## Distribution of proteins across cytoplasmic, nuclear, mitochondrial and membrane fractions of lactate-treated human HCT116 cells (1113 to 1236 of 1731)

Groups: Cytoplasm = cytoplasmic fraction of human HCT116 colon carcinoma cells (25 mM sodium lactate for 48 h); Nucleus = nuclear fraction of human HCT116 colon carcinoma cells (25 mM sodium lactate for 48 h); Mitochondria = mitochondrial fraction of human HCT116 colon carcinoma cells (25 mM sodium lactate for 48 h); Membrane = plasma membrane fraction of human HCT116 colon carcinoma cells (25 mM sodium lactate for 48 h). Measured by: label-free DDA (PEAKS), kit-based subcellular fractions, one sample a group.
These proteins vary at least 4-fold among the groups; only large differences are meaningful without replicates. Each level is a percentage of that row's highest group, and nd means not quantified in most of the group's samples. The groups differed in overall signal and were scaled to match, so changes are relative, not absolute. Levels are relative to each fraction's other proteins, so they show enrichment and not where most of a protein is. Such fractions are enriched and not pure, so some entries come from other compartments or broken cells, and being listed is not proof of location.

| Gene | Protein | Cytoplasm | Nucleus | Mitochondria | Membrane |
| --- | --- | --- | --- | --- | --- |
| LRRC47 | Leucine-rich repeat-containing protein 47 | 100 | 7 | 4 | 15 |
| SOD2 | Superoxide dismutase [Mn], mitochondrial | 100 | nd | <1 | 5 |
| FARSB | Phenylalanine--tRNA ligase beta subunit | 100 | 98 | 10 | 64 |
| ZNF207 | BUB3-interacting and GLEBS motif-containing protein ZNF207 | 14 | 100 | 11 | 15 |
| PPT1 | Palmitoyl-protein thioesterase 1 | 36 | nd | 5 | 100 |
| LASP1 | LIM and SH3 domain protein 1 | 100 | nd | 12 | 100 |
| MPC2 | Mitochondrial pyruvate carrier 2 | nd | nd | 100 | <1 |
| ALDH2 | Aldehyde dehydrogenase, mitochondrial | 100 | nd | 10 | 10 |
| PKP3 | Plakophilin-3 | 14 | 100 | 89 | 96 |
| SREK1 | Splicing regulatory glutamine/lysine-rich protein 1 | 9 | 100 | 1 | nd |
| PRPF3 | U4/U6 small nuclear ribonucleoprotein Prp3 | 35 | 100 | 6 | 4 |
| COPB1 | Coatomer subunit beta | 100 | 4 | 58 | 99 |
| SURF6 | Surfeit locus protein 6 | 3 | 100 | <1 | nd |
| MRPS7 | Small ribosomal subunit protein uS7m | 8 | 2 | 100 | 11 |
| ACOT9 | Acyl-coenzyme A thioesterase 9, mitochondrial | 27 | 26 | 100 | 13 |
| TPD52L2 | Tumor protein D54 | 90 | nd | 3 | 100 |
| EXOSC3 | Exosome complex component RRP40 | 25 | 100 | 2 | 6 |
| EIF3F | Eukaryotic translation initiation factor 3 subunit F | 100 | 5 | 64 | 61 |
| ACOX1 | Peroxisomal acyl-coenzyme A oxidase 1 | 4 | 21 | <1 | 100 |
| VAPB | Vesicle-associated membrane protein-associated protein B/C | <1 | 46 | 100 | 45 |
| BCCIP | BRCA2 and CDKN1A-interacting protein | 100 | 8 | 10 | 27 |
| METAP2 | Methionine aminopeptidase 2 | 90 | 100 | 10 | 22 |
| ME1 | NADP-dependent malic enzyme | 100 | nd | nd | 11 |
| ACTR1A | Alpha-centractin | 100 | 5 | 30 | 57 |
| GCSH | Glycine cleavage system H protein, mitochondrial | 88 | 8 | 100 | 44 |
| PLD3 | 5'-3' exonuclease PLD3 | 11 | nd | 26 | 100 |
| ECI2 | Enoyl-CoA delta isomerase 2 | 2 | 100 | 13 | 26 |
| CRNKL1 | Crooked neck-like protein 1 | <1 | 100 | nd | nd |
| DNAJC8 | DnaJ homolog subfamily C member 8 | 19 | 100 | 2 | 9 |
| GLOD4 | Glyoxalase domain-containing protein 4 | 100 | nd | 1 | 12 |
| PSMD6 | 26S proteasome non-ATPase regulatory subunit 6 | 100 | 10 | 12 | 32 |
| MRPS10 | Small ribosomal subunit protein uS10m | 7 | <1 | 100 | 2 |
| CORO1B | Coronin-1B | 51 | 3 | 10 | 100 |
| CALD1 | Caldesmon | 7 | nd | 3 | 100 |
| MRPS18B | Small ribosomal subunit protein mS40 | 26 | 4 | 100 | 27 |
| INTS3 | Integrator complex subunit 3 | 7 | 100 | nd | 1 |
| GRHPR | Glyoxylate reductase/hydroxypyruvate reductase | 100 | nd | 2 | 13 |
| SLMAP | Sarcolemmal membrane-associated protein | nd | nd | 100 | <1 |
| XPNPEP1 | Xaa-Pro aminopeptidase 1 | 100 | nd | nd | 11 |
| ALDH1B1 | Aldehyde dehydrogenase X, mitochondrial | 100 | nd | 56 | 24 |
| GLB1 | Beta-galactosidase | 11 | nd | 7 | 100 |
| SPINT1 | Kunitz-type protease inhibitor 1 | 4 | nd | 15 | 100 |
| CLINT1 | Clathrin interactor 1 | 6 | 1 | 3 | 100 |
| VSNL1 | Visinin-like protein 1 | 8 | <1 | 1 | 100 |
| ANP32E | Acidic leucine-rich nuclear phosphoprotein 32 family member E | 100 | nd | 7 | 31 |
| SMNDC1 | Survival of motor neuron-related-splicing factor 30 | 15 | 100 | nd | 14 |
| ESRP1 | Epithelial splicing regulatory protein 1 | 13 | 100 | 9 | 9 |
| PTCD3 | Small ribosomal subunit protein mS39 | 20 | 8 | 100 | 18 |
| ATP13A1 | Endoplasmic reticulum transmembrane helix translocase | nd | 100 | 72 | 25 |
| ADIRF | Adipogenesis regulatory factor | 65 | <1 | nd | 100 |
| HTATSF1 | 17S U2 SnRNP complex component HTATSF1 | 29 | 100 | 10 | 4 |
| ECHS1 | Enoyl-CoA hydratase, mitochondrial | 100 | nd | 19 | 22 |
| ZNF512 | Zinc finger protein 512 | 2 | 100 | <1 | nd |
| LIN7C | Protein lin-7 homolog C | 13 | 30 | 20 | 100 |
| ARHGAP18 | Rho GTPase-activating protein 18 | 38 | 4 | 19 | 100 |
| COX8A | Cytochrome c oxidase subunit 8A, mitochondrial | nd | nd | 100 | <1 |
| PML | Protein PML | 18 | 100 | nd | nd |
| PFAS | Phosphoribosylformylglycinamidine synthase | 100 | nd | nd | 4 |
| SQSTM1 | Sequestosome-1 | 5 | nd | 100 | 72 |
| TRIP12 | E3 ubiquitin-protein ligase TRIP12 | 6 | 100 | 1 | 2 |
| ESF1 | ESF1 homolog | 3 | 100 | nd | <1 |
| CD2BP2 | CD2 antigen cytoplasmic tail-binding protein 2 | 10 | 100 | nd | 1 |
| PSME2 | Proteasome activator complex subunit 2 | 93 | nd | 7 | 100 |
| WDR77 | Methylosome protein WDR77 | 100 | nd | 3 | 22 |
| NOP9 | Nucleolar protein 9 | 12 | 100 | nd | 3 |
| DYNLL2 | Dynein light chain 2, cytoplasmic | 7 | 100 | 23 | 25 |
| LSM2 | U6 snRNA-associated Sm-like protein LSm2 | 36 | 100 | nd | 9 |
| RHOA | Transforming protein RhoA | 23 | 19 | 35 | 100 |
| RALA | Ras-related protein Ral-A | 8 | 46 | 70 | 100 |
| NUP214 | Nuclear pore complex protein Nup214 | <1 | 100 | <1 | 3 |
| H2BC19P | Putative histone H2B type 2-D | nd | 100 | 2 | nd |
| H2BC20P | Putative histone H2B type 2-C | nd | 100 | 2 | nd |
| CHCHD2 | Coiled-coil-helix-coiled-coil-helix domain-containing protein 2 | 75 | nd | 100 | 4 |
| CRABP2 | Cellular retinoic acid-binding protein 2 | 100 | nd | 23 | 48 |
| NAXE | NAD(P)H-hydrate epimerase | 100 | nd | nd | 17 |
| ABCE1 | ATP-binding cassette sub-family E member 1 | 100 | 14 | 62 | 53 |
| ETFB | Electron transfer flavoprotein subunit beta | 100 | 12 | 80 | 27 |
| CSNK2B | Casein kinase II subunit beta | 65 | 100 | 52 | 16 |
| OGDH | 2-oxoglutarate dehydrogenase complex component E1 | 30 | 5 | 100 | 7 |
| PGM2 | Phosphopentomutase | 100 | nd | nd | 5 |
| ME2 | NAD-dependent malic enzyme, mitochondrial | 91 | 28 | 100 | 11 |
| BCS1L | Mitochondrial chaperone BCS1 | nd | nd | 100 | <1 |
| TXNDC17 | Thioredoxin domain-containing protein 17 | 100 | nd | 1 | 12 |
| CLPX | ATP-dependent clpX-like chaperone, mitochondrial | 10 | 25 | 100 | 17 |
| POLR2C | DNA-directed RNA polymerase II subunit RPB3 | 29 | 100 | nd | 7 |
| RBM34 | RNA-binding protein 34 | 5 | 100 | nd | 2 |
| MRPS9 | Small ribosomal subunit protein uS9m | 21 | 16 | 100 | 17 |
| CDK11B | Cyclin-dependent kinase 11B | 7 | 100 | <1 | 1 |
| RBM42 | RNA-binding protein 42 | 12 | 100 | 2 | 6 |
| TKFC | Triokinase/FMN cyclase | 100 | nd | 4 | 11 |
| TMOD3 | Tropomodulin-3 | 43 | 31 | 24 | 100 |
| EIF3H | Eukaryotic translation initiation factor 3 subunit H | 100 | 1 | 36 | 74 |
| G3BP2 | Ras GTPase-activating protein-binding protein 2 | 94 | 21 | 29 | 100 |
| PPP3CA | Protein phosphatase 3 catalytic subunit alpha | 44 | nd | 2 | 100 |
| DSTN | Destrin | 100 | 2 | 46 | 80 |
| MTHFD2 | Bifunctional methylenetetrahydrofolate dehydrogenase/cyclohydrolase, mitochondrial | 70 | 2 | 100 | 17 |
| UTRN | Utrophin | 14 | nd | nd | 100 |
| CNPY2 | Protein canopy homolog 2 | 64 | nd | 2 | 100 |
| HNRNPLL | Heterogeneous nuclear ribonucleoprotein L-like | 20 | 100 | 6 | 19 |
| PNPLA6 | Patatin-like phospholipase domain-containing protein 6 | nd | 22 | 100 | 27 |
| FDPS | Farnesyl pyrophosphate synthase | 100 | nd | 5 | 17 |
| ACADM | Medium-chain specific acyl-CoA dehydrogenase, mitochondrial | 100 | 4 | 27 | 10 |
| NFXL1 | NF-X1-type zinc finger protein NFXL1 | nd | 49 | 100 | 19 |
| GTF2F1 | General transcription factor IIF subunit 1 | 83 | 100 | 6 | 11 |
| NCBP3 | Nuclear cap-binding protein subunit 3 | <1 | 100 | nd | nd |
| ADSL | Adenylosuccinate lyase | 100 | nd | nd | 22 |
| ABCB8 | Mitochondrial potassium channel ATP-binding subunit | nd | nd | 100 | 1 |
| ANP32B | Acidic leucine-rich nuclear phosphoprotein 32 family member B | 100 | 14 | 4 | nd |
| TFG | Protein TFG | 44 | nd | 4 | 100 |
| WNT16 | Protein Wnt-16 | nd | 32 | 100 | 13 |
| GHITM | Growth hormone-inducible transmembrane protein | nd | 33 | 100 | 1 |
| CISD2 | CDGSH iron-sulfur domain-containing protein 2 | nd | 100 | 73 | 25 |
| MRPS27 | Small ribosomal subunit protein mS27 | 29 | 36 | 100 | 20 |
| AP2A2 | AP-2 complex subunit alpha-2 | 12 | 25 | 10 | 100 |
| GATD3 | Glutamine amidotransferase-like class 1 domain-containing protein 3, mitochondrial | 100 | nd | 14 | 9 |
| ZC3H18 | Zinc finger CCCH domain-containing protein 18 | 15 | 100 | 2 | nd |
| TAGLN2 | Transgelin-2 | 100 | <1 | nd | 46 |
| TDRKH | Tudor and KH domain-containing protein | nd | nd | 100 | 1 |
| MRPL35 | Large ribosomal subunit protein bL35m | nd | nd | 100 | 1 |
| GEMIN5 | Gem-associated protein 5 | 100 | 40 | 9 | 17 |
| SGTA | Small glutamine-rich tetratricopeptide repeat-containing protein alpha | 100 | nd | 9 | 23 |
| APOBEC3C | DNA dC->dU-editing enzyme APOBEC-3C | nd | 100 | 5 | 3 |
| MRPS6 | Small ribosomal subunit protein bS6m | 9 | 3 | 100 | 4 |
| ESYT2 | Extended synaptotagmin-2 | 5 | 12 | 66 | 100 |